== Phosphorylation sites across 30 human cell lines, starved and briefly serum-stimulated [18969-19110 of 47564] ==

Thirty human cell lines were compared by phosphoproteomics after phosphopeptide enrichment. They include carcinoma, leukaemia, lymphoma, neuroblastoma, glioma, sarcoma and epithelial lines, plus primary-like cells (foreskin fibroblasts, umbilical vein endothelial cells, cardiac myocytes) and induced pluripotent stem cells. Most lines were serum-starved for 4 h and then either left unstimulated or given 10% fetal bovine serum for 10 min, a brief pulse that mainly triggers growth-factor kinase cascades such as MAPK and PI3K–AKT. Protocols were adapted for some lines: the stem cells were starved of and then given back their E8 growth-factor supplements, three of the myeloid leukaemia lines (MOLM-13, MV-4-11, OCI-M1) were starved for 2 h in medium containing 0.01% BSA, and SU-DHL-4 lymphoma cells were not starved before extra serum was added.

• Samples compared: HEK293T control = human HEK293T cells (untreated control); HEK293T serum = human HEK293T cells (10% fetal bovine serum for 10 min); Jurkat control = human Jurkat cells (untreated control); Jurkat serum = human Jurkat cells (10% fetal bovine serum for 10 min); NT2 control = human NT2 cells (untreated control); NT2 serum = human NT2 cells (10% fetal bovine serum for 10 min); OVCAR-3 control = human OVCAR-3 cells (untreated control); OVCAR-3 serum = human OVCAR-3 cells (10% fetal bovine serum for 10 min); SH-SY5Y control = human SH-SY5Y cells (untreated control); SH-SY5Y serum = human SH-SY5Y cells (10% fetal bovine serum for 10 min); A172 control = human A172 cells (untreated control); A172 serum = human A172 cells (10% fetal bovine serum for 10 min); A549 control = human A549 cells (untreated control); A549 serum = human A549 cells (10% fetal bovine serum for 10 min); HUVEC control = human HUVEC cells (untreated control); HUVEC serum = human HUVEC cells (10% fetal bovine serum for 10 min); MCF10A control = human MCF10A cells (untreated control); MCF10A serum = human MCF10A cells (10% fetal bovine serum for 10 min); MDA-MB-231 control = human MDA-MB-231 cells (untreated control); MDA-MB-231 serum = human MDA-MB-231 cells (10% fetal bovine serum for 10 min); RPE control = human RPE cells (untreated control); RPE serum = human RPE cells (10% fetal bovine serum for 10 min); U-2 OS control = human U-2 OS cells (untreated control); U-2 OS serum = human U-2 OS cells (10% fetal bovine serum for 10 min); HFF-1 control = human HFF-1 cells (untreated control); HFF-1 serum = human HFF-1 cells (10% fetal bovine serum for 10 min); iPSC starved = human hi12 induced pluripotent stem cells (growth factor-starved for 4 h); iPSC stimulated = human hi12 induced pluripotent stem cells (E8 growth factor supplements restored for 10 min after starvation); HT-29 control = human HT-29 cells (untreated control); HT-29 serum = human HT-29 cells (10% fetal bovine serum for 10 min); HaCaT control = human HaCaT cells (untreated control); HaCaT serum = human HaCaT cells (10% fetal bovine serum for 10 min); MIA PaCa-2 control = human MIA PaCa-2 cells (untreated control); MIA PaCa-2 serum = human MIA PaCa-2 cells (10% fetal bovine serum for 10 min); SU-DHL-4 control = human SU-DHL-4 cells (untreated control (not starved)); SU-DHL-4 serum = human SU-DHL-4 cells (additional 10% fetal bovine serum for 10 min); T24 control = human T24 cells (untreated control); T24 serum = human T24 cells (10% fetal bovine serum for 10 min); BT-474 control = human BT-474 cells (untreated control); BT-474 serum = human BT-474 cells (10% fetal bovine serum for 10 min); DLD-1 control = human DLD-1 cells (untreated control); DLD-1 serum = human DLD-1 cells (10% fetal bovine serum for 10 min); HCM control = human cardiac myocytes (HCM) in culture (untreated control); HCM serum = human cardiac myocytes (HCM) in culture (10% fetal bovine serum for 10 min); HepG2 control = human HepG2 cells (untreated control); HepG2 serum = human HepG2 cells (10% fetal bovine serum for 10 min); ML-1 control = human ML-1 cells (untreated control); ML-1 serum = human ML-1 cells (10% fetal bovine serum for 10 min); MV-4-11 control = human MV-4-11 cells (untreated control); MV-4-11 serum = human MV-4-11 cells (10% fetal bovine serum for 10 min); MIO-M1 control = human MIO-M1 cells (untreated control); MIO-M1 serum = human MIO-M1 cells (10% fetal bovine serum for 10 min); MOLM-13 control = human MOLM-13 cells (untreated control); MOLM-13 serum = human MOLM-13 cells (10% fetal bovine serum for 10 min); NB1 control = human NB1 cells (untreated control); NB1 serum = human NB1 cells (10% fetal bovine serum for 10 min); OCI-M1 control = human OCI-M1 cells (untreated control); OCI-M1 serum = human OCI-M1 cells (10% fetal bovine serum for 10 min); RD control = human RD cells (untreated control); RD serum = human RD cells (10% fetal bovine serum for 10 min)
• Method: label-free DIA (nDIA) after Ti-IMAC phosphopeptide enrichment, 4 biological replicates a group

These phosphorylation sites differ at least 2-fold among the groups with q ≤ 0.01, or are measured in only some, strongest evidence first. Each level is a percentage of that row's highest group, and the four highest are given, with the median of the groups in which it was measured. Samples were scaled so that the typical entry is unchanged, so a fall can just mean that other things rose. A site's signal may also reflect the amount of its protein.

FRS2 Y349 [Q8WU20]: iPSC stimulated (100), HCM control (79), NB1 control (70), U-2 OS control (53), median of 22 (12); TRERF1 S758 [Q96PN7]: MCF10A control (100), MIA PaCa-2 serum (83), SU-DHL-4 serum (66), MV-4-11 serum (65), median of 52 (25); CDC42BPA S750 [Q5VT25]: HUVEC serum (100), HUVEC control (88), NT2 serum (51), DLD-1 serum (48), median of 34 (22); GSTO1 S129 [P78417]: SH-SY5Y control (100), HFF-1 serum (32), MOLM-13 control (30), HFF-1 control (29), median of 28 (7); ZNF19 S286 [P17023]: iPSC starved (100), iPSC stimulated (85), SH-SY5Y serum (51), SH-SY5Y control (48), median of 18 (12); SMARCA4 S699 [P51532]: SH-SY5Y serum (100), U-2 OS serum (68), NT2 serum (58), SU-DHL-4 serum (48), median of 44 (11); PHF23 S124 [Q9BUL5]: HFF-1 serum (100), U-2 OS serum (61), ML-1 serum (56), MV-4-11 serum (41), median of 14 (17); VCL Y692 [P18206]: RPE serum (100), RPE control (91), MIO-M1 serum (34), MIO-M1 control (34), median of 34 (15); SHKBP1 S647 [Q8TBC3]: Jurkat control (100), Jurkat serum (99), T24 serum (71), T24 control (68), median of 60 (21); SHKBP1 S649 [Q8TBC3]: Jurkat control (100), Jurkat serum (100), T24 serum (71), T24 control (68), median of 60 (21); CDK13 T871 [Q14004]: SU-DHL-4 control (100), SU-DHL-4 serum (91), HFF-1 control (86), HUVEC control (85), median of 60 (53); ARHGEF11 S232 [O15085]: HCM serum (100), MCF10A serum (92), ML-1 serum (85), RPE serum (44), median of 36 (8); IKZF1 Y321 [Q13422]: SU-DHL-4 serum (100), MV-4-11 control (83), MOLM-13 serum (75), Jurkat serum (67), median of 12 (61); KIAA1671 T1059 [Q9BY89]: MCF10A control (100), HaCaT control (52), RPE control (49), MCF10A serum (49), median of 50 (13); KIAA0586 S713 [Q9BVV6]: MDA-MB-231 serum (100), RD serum (67), iPSC stimulated (62), BT-474 serum (62), median of 46 (35); ETV4 S140 [P43268]: RD control (100), HepG2 serum (83), RD serum (82), HT-29 control (78), median of 32 (17); DDX20 S268 [Q9UHI6]: SH-SY5Y control (100), MOLM-13 serum (94), SH-SY5Y serum (91), MOLM-13 control (90), median of 44 (33); MAPK4 S186 [P31152]: MCF10A control (100), MCF10A serum (81), NB1 serum (38), NB1 control (37), median of 14 (14); MICAL3 S1134 [Q7RTP6]: U-2 OS serum (100), U-2 OS control (49), SU-DHL-4 serum (18), SU-DHL-4 control (12), median of 28 (3); MTCL1 S1388 [Q9Y4B5]: A549 serum (100), A549 control (91), HFF-1 serum (35), HCM control (30), median of 22 (19); EIF4EBP1 T70 [Q13541]: OVCAR-3 serum (100), A172 serum (88), iPSC starved (86), iPSC stimulated (86), median of 60 (38); CAMKK1 S100 [Q8N5S9]: MIO-M1 control (100), A172 control (92), NB1 control (85), HaCaT control (69), median of 28 (8).
MELK T478 [Q14680]: T24 control (100), HT-29 serum (37), DLD-1 control (36), OVCAR-3 control (30), median of 38 (13); TRIM28 S26 [Q13263]: iPSC stimulated (100), SH-SY5Y control (86), iPSC starved (70), Jurkat control (65), median of 32 (20); CCDC28B T23 [Q9BUN5]: ML-1 control (100), ML-1 serum (56), MIO-M1 serum (27), MIO-M1 control (25), median of 26 (10); PRPH S75 [P41219]: NB1 serum (100), NB1 control (97), MV-4-11 control (<1), MV-4-11 serum (<1); PARD3 S1178 [Q8TEW0]: A549 serum (100), BT-474 control (75), A549 control (75), HEK293T serum (72), median of 52 (28); ZNF609 S1055 [O15014]: HT-29 control (100), HT-29 serum (89), RD control (75), RD serum (74), median of 60 (32); WDR33 T1166 [Q9C0J8]: HepG2 serum (100), BT-474 serum (100), U-2 OS serum (53), MOLM-13 serum (44), median of 34 (16); PPP1R9A S190 [Q9ULJ8]: ML-1 serum (100), SH-SY5Y serum (59), OVCAR-3 serum (56), ML-1 control (43), median of 20 (6); OGFR S585 [Q9NZT2]: T24 serum (100), A172 serum (93), HaCaT serum (88), MDA-MB-231 serum (84), median of 60 (42); IRAG2 Y82 [Q12912]: SU-DHL-4 control (100), SU-DHL-4 serum (97), MOLM-13 control (<1), MOLM-13 serum (<1), median of 6 (<1); ZNF219 S10 [Q9P2Y4]: iPSC stimulated (100), iPSC starved (95), NT2 serum (50), T24 control (27), median of 26 (4); ZYX S281 [Q15942]: HUVEC control (100), HUVEC serum (89), HFF-1 control (82), HFF-1 serum (78), median of 60 (20); AJM1 S499 [C9J069]: A172 serum (100), A172 control (98), HepG2 serum (62), HepG2 control (55), median of 22 (31); SRRM2 T2144 [Q9UQ35]: DLD-1 serum (100), DLD-1 control (96), iPSC stimulated (51), HEK293T serum (44), median of 48 (13); RAB3GAP1 S676 [Q15042]: MCF10A serum (100), MCF10A control (93), HepG2 serum (83), RD serum (71), median of 28 (20); CC2D2A S99 [Q9P2K1]: HFF-1 control (100), HCM control (75), HFF-1 serum (63), HCM serum (63), median of 20 (15); CAPNS1 S67 [P04632]: HFF-1 serum (100), HCM serum (92), MCF10A serum (84), HCM control (76), median of 26 (9); HMGN5 S49 [P82970]: iPSC starved (100), iPSC stimulated (84), U-2 OS control (65), U-2 OS serum (63), median of 14 (19); PRKCD Y334 [Q05655]: OVCAR-3 control (100), OVCAR-3 serum (72), HaCaT control (52), T24 serum (31), median of 18 (8); KRT6A S541 [P02538]: MCF10A control (100), MCF10A serum (88), HaCaT control (53), HaCaT serum (45), median of 6 (45); ATG14 S232 [Q6ZNE5]: HFF-1 control (100), RPE control (95), RPE serum (85), HCM control (54), median of 18 (26); TACC1 S361 [O75410]: HCM serum (100), HFF-1 serum (74), DLD-1 serum (55), A549 serum (46), median of 34 (8).
KIAA1671 S1366 [Q9BY89]: MCF10A control (100), RPE control (99), HUVEC control (76), MCF10A serum (73), median of 50 (24); DYRK2 S30 [Q92630]: SH-SY5Y control (100), ML-1 serum (95), RPE control (93), SH-SY5Y serum (92), median of 60 (59); SEC16B S258 [Q96JE7]: HepG2 control (100), HepG2 serum (79), A549 serum (70), A549 control (67), median of 18 (8); SMTN S729 [P53814]: MDA-MB-231 serum (100), MDA-MB-231 control (92), OCI-M1 control (87), U-2 OS control (83), median of 60 (24); SNRNP70 Y126 [P08621]: SU-DHL-4 control (100), SU-DHL-4 serum (94), HepG2 control (69), HepG2 serum (63), median of 32 (17); GRB2 S90 [P62993]: MV-4-11 control (100), MV-4-11 serum (93), HepG2 serum (54), HepG2 control (52), median of 28 (17); DPYSL3 S536 [Q14195]: A172 control (100), A172 serum (88), RPE control (49), RPE serum (32), median of 20 (12); HIVEP2 S1443 [P31629]: MCF10A serum (100), MCF10A control (64), OCI-M1 control (21), SU-DHL-4 serum (21), median of 40 (8); CCAR2 T35 [Q8N163]: MOLM-13 serum (100), MOLM-13 control (87), iPSC stimulated (86), OCI-M1 control (79), median of 60 (30); CENPC S261 [Q03188]: RD serum (100), BT-474 serum (91), RD control (88), BT-474 control (84), median of 40 (40); RGS10 Y94 [O43665]: NB1 control (100), NB1 serum (89), MV-4-11 serum (47), MV-4-11 control (47), median of 20 (6); PUS7 T610 [Q96PZ0]: HepG2 serum (100), HepG2 control (98), MIA PaCa-2 serum (64), A549 control (58), median of 60 (30); ENO1 S272 [P06733]: MIA PaCa-2 serum (100), MIA PaCa-2 control (82), Jurkat control (65), OVCAR-3 serum (64), median of 48 (22); IKBKB S697 [O14920]: MCF10A serum (100), T24 serum (76), MV-4-11 serum (60), MCF10A control (58), median of 16 (19); ZCCHC2 S236 [Q9C0B9]: Jurkat control (100), Jurkat serum (54), HepG2 control (26), SU-DHL-4 serum (21), median of 48 (6); DNAJB6 S277 [O75190]: SU-DHL-4 serum (100), iPSC stimulated (83), SU-DHL-4 control (68), iPSC starved (65), median of 60 (25); CRACD S1226 [Q6ZU35]: NB1 serum (100), NB1 control (62), HUVEC serum (18), iPSC stimulated (16), median of 16 (10); GLG1 S416 [Q92896]: HCM control (100), HepG2 serum (52), HepG2 control (48), HCM serum (31), median of 6 (31); SMARCA1 S119 [P28370]: A549 control (100), A549 serum (95), iPSC starved (94), iPSC stimulated (90), median of 44 (43); POP1 T134 [Q99575]: MOLM-13 serum (100), MOLM-13 control (90), OCI-M1 control (14), OCI-M1 serum (13), median of 8 (4); BRPF1 S922 [P55201]: SU-DHL-4 control (100), Jurkat serum (92), OCI-M1 control (89), Jurkat control (87), median of 40 (30); EPB41 T736 [P11171]: HFF-1 serum (100), ML-1 serum (54), HFF-1 control (37), ML-1 control (32), median of 24 (4).
ARHGEF10 S379 [O15013]: HCM serum (100), HCM control (99), HUVEC serum (91), MIO-M1 serum (70), median of 42 (27); STARD8 S235 [Q92502]: OCI-M1 control (100), OCI-M1 serum (100), MOLM-13 serum (91), MOLM-13 control (76), median of 12 (6); PRKDC Y3315 [P78527]: A549 control (100), A549 serum (45), SU-DHL-4 control (2), HEK293T serum (2), median of 16 (1); JMJD1C S317 [Q15652]: SU-DHL-4 serum (100), NT2 control (79), HaCaT serum (77), T24 serum (70), median of 20 (36); GPATCH2 S129 [Q9NW75]: MIO-M1 serum (100), ML-1 serum (96), MIA PaCa-2 serum (90), MCF10A control (79), median of 42 (11); TP53BP2 S296 [Q13625]: OVCAR-3 serum (100), HEK293T control (93), HEK293T serum (83), OVCAR-3 control (68), median of 32 (13); SETD2 S905 [Q9BYW2]: Jurkat control (100), NT2 serum (99), Jurkat serum (93), MV-4-11 control (75), median of 20 (10); DOT1L Y461 [Q8TEK3]: HepG2 control (100), HepG2 serum (77), MV-4-11 serum (63), RPE serum (57), median of 52 (20); KBTBD11 S510 [O94819]: SU-DHL-4 control (100), MV-4-11 control (70), SU-DHL-4 serum (68), MV-4-11 serum (65), median of 10 (52); MTF2 S401 [Q9Y483]: HEK293T control (100), HEK293T serum (70), T24 control (53), T24 serum (31), median of 22 (9); TFE3 S568 [P19532]: MIA PaCa-2 serum (100), MIA PaCa-2 control (80), T24 serum (58), HaCaT serum (57), median of 22 (4); PLPPR3 S508 [Q6T4P5]: MV-4-11 serum (100), MV-4-11 control (91), MOLM-13 control (90), MOLM-13 serum (87), median of 16 (25); RIF1 S1422 [Q5UIP0]: MIA PaCa-2 serum (100), HaCaT serum (72), OVCAR-3 serum (71), HT-29 serum (56), median of 58 (23); ESCO2 S223 [Q56NI9]: SU-DHL-4 serum (100), SU-DHL-4 control (31), MOLM-13 control (18), MOLM-13 serum (17), median of 22 (3); NAB1 S356 [Q13506]: HCM serum (100), OVCAR-3 control (83), OVCAR-3 serum (80), MCF10A control (79), median of 34 (14); AHSA1 S172 [O95433]: HCM control (100), HCM serum (60), BT-474 control (37), DLD-1 control (31), median of 36 (10); EPHA2 Y594 [P29317]: RPE control (100), RPE serum (87), MIA PaCa-2 control (61), MDA-MB-231 serum (57), median of 26 (24); HMGXB4 S118 [Q9UGU5]: HEK293T control (100), HEK293T serum (98), iPSC starved (82), iPSC stimulated (81), median of 48 (36); EMSY T799 [Q7Z589]: HCM control (100), BT-474 control (73), HCM serum (25), RD control (20), median of 16 (5); AIFM1 T263 [O95831]: OCI-M1 control (100), OCI-M1 serum (91), HepG2 serum (70), HepG2 control (54), median of 34 (22); EIF2B4 T86 [Q9UI10]: OCI-M1 control (100), U-2 OS serum (91), iPSC starved (88), iPSC stimulated (85), median of 60 (44); KLF6 S171 [Q99612]: MDA-MB-231 control (100), MIO-M1 control (99), MDA-MB-231 serum (91), MIO-M1 serum (78), median of 56 (15).
TRIM28 S501 [Q13263]: SH-SY5Y serum (100), iPSC stimulated (84), U-2 OS serum (68), A172 serum (67), median of 60 (21); MAVS S222 [Q7Z434]: HFF-1 serum (100), HepG2 serum (83), MCF10A serum (76), HepG2 control (69), median of 60 (22); RAF1 S301 [P04049]: HFF-1 serum (100), MCF10A serum (88), MCF10A control (88), NB1 serum (85), median of 60 (29); RBM15 S670 and/or S674 [Q96T37]: SU-DHL-4 serum (100), SU-DHL-4 control (97), HEK293T control (82), MV-4-11 control (80), median of 60 (48); VASN S665 [Q6EMK4]: MIO-M1 serum (100), MIO-M1 control (73), ML-1 serum (47), HFF-1 serum (37), median of 24 (6); FLNB S1316 [O75369]: HUVEC serum (100), HUVEC control (85), MDA-MB-231 serum (80), MDA-MB-231 control (64), median of 40 (24); KIF13B S1400 [Q9NQT8]: HCM serum (100), MIO-M1 serum (49), A549 serum (32), T24 serum (24), median of 16 (4); CAVIN1 Y156 [Q6NZI2]: HFF-1 control (100), HFF-1 serum (88), RPE serum (53), MIO-M1 control (51), median of 22 (20); DDB2 S26 [Q92466]: HaCaT control (100), HaCaT serum (100), HFF-1 control (77), A172 serum (67), median of 60 (25); SPAG9 T1264 [O60271]: MIA PaCa-2 serum (100), MIA PaCa-2 control (92), A549 control (65), A549 serum (59), median of 60 (23); MAP3K7 T344 [O43318]: MCF10A serum (100), MIO-M1 control (87), MIO-M1 serum (69), MCF10A control (66), median of 48 (17); GIT2 S668 [Q14161]: SU-DHL-4 serum (100), SU-DHL-4 control (94), HUVEC control (81), T24 serum (65), median of 38 (18); CCT4 S202 [P50991]: HT-29 control (100), HT-29 serum (98), DLD-1 serum (98), HEK293T control (96), median of 28 (37); ITM2C T37 [Q9NQX7]: iPSC stimulated (100), iPSC starved (65), RD serum (22), RD control (9), median of 14 (6); UTP14A T205 [Q9BVJ6]: MV-4-11 serum (100), OCI-M1 control (60), MOLM-13 serum (59), Jurkat serum (54), median of 34 (16); CCAR1 S1075 [Q8IX12]: MV-4-11 serum (100), MV-4-11 control (96), Jurkat control (32), MOLM-13 control (28), median of 26 (7); CEP350 S258 [Q5VT06]: HaCaT control (100), MOLM-13 serum (59), HaCaT serum (58), MOLM-13 control (57), median of 32 (21); MKI67 T1335 [P46013]: SU-DHL-4 control (100), SU-DHL-4 serum (88), HaCaT serum (82), DLD-1 serum (76), median of 58 (35); CASK S313 [O14936]: DLD-1 control (100), DLD-1 serum (82), HCM serum (80), NT2 control (56), median of 40 (18); HTT S2382 [P42858]: SU-DHL-4 control (100), SU-DHL-4 serum (80), Jurkat control (15), iPSC starved (13), median of 20 (4); UBXN2B S66 [Q14CS0]: MCF10A serum (100), U-2 OS serum (41), HCM serum (34), HFF-1 serum (23), median of 36 (7); ASH1L S1713 [Q9NR48]: A549 serum (100), A549 control (83), MCF10A serum (83), A172 serum (68), median of 36 (20).
MAGEL2 S1018 [Q9UJ55]: U-2 OS serum (100), U-2 OS control (92), ML-1 serum (64), RD serum (63), median of 16 (25); EIF4A2 T159 [Q14240]: OCI-M1 control (100), U-2 OS serum (80), OCI-M1 serum (78), MOLM-13 serum (77), median of 24 (6); MATR3 S234 [P43243]: iPSC stimulated (100), iPSC starved (85), NT2 serum (62), U-2 OS control (61), median of 56 (21); BSN S2813 [Q9UPA5]: NB1 control (100), NB1 serum (62), SH-SY5Y control (22), SH-SY5Y serum (14), median of 6 (14); CAMSAP2 S1029 [Q08AD1]: MIO-M1 serum (100), MIO-M1 control (92), RD serum (72), RD control (57), median of 20 (23); PML S403 [P29590]: ML-1 control (100), HFF-1 control (83), A172 control (81), ML-1 serum (81), median of 60 (18); PPHLN1 S201 [Q8NEY8]: OVCAR-3 control (100), SH-SY5Y control (93), HEK293T control (88), OVCAR-3 serum (76), median of 10 (67); SYDE1 S609 [Q6ZW31]: HFF-1 control (100), A172 control (33), HCM control (32), MIO-M1 control (29), median of 20 (8); ANAPC5 S221 [Q9UJX4]: MDA-MB-231 control (100), MDA-MB-231 serum (98), RPE control (84), U-2 OS control (71), median of 60 (34); AKAP13 S1602 [Q12802]: SU-DHL-4 control (100), SU-DHL-4 serum (95), A549 control (95), MCF10A control (80), median of 60 (26); CPSF3 T681 [Q9UKF6]: OCI-M1 control (100), OCI-M1 serum (95), SH-SY5Y control (66), NT2 serum (60), median of 54 (27); HEATR5B S1737 [Q9P2D3]: SU-DHL-4 control (100), HT-29 control (94), HT-29 serum (94), SU-DHL-4 serum (88), median of 60 (22); IFIT5 S392 [Q13325]: MCF10A serum (100), MCF10A control (88), HFF-1 serum (56), ML-1 control (56), median of 16 (11); TMEM74 S277 [Q96NL1]: NT2 control (100), NT2 serum (97), HEK293T control (45), HEK293T serum (40), median of 12 (17); DIDO1 S1260 [Q9BTC0]: BT-474 control (100), NT2 serum (95), BT-474 serum (83), HaCaT control (82), median of 60 (44); DIDO1 T1256 [Q9BTC0]: BT-474 control (100), NT2 serum (95), MV-4-11 serum (92), BT-474 serum (83), median of 60 (44); CLASP2 S316 [O75122]: SU-DHL-4 control (100), SU-DHL-4 serum (81), MV-4-11 control (58), MV-4-11 serum (57), median of 28 (25); SLC6A6 S25 [P31641]: iPSC stimulated (100), iPSC starved (97), A549 control (52), A549 serum (46), median of 14 (34); ATXN2L S111 [Q8WWM7]: MCF10A control (100), HCM serum (96), MIA PaCa-2 serum (93), HepG2 serum (87), median of 60 (47); MET S1000 [P08581]: RPE control (100), RPE serum (66), MCF10A control (18), A172 control (14), median of 26 (5); PPIG S546 [Q13427]: SU-DHL-4 serum (100), SU-DHL-4 control (98), Jurkat control (88), OVCAR-3 control (41), median of 26 (17); LRCH3 S415 [Q96II8]: OVCAR-3 control (100), OVCAR-3 serum (91), MDA-MB-231 serum (79), T24 control (77), median of 48 (18).
AKAP13 S1898 [Q12802]: ML-1 control (100), ML-1 serum (76), NT2 control (57), SH-SY5Y control (47), median of 24 (10); RIF1 S1552 [Q5UIP0]: Jurkat control (100), Jurkat serum (97), A549 control (68), A549 serum (51), median of 34 (12); SCAMP1 Y73 [O15126]: MCF10A serum (100), HCM serum (69), HCM control (36), MOLM-13 control (33), median of 12 (22); GORASP2 T415 [Q9H8Y8]: HepG2 control (100), A549 control (95), HepG2 serum (93), A549 serum (87), median of 60 (36); ELF4 S648 [Q99607]: HFF-1 control (100), HaCaT control (97), HaCaT serum (76), MV-4-11 control (63), median of 18 (36); ENTREP1 S275 [Q15884]: iPSC starved (100), iPSC stimulated (87), NT2 control (44), OVCAR-3 control (40), median of 20 (3); SYT11 S417 [Q9BT88]: NB1 control (100), NB1 serum (80), MIO-M1 control (17), HCM control (15), median of 14 (7); MDC1 T1425 [Q14676]: OCI-M1 control (100), HEK293T control (100), MOLM-13 serum (93), OCI-M1 serum (92), median of 60 (42); PRC1 Y511 [O43663]: OVCAR-3 control (100), Jurkat serum (81), OVCAR-3 serum (79), Jurkat control (69), median of 34 (27); SRSF7 S167 [Q16629]: SH-SY5Y control (100), NT2 control (60), MIA PaCa-2 control (49), SU-DHL-4 serum (49), median of 26 (30).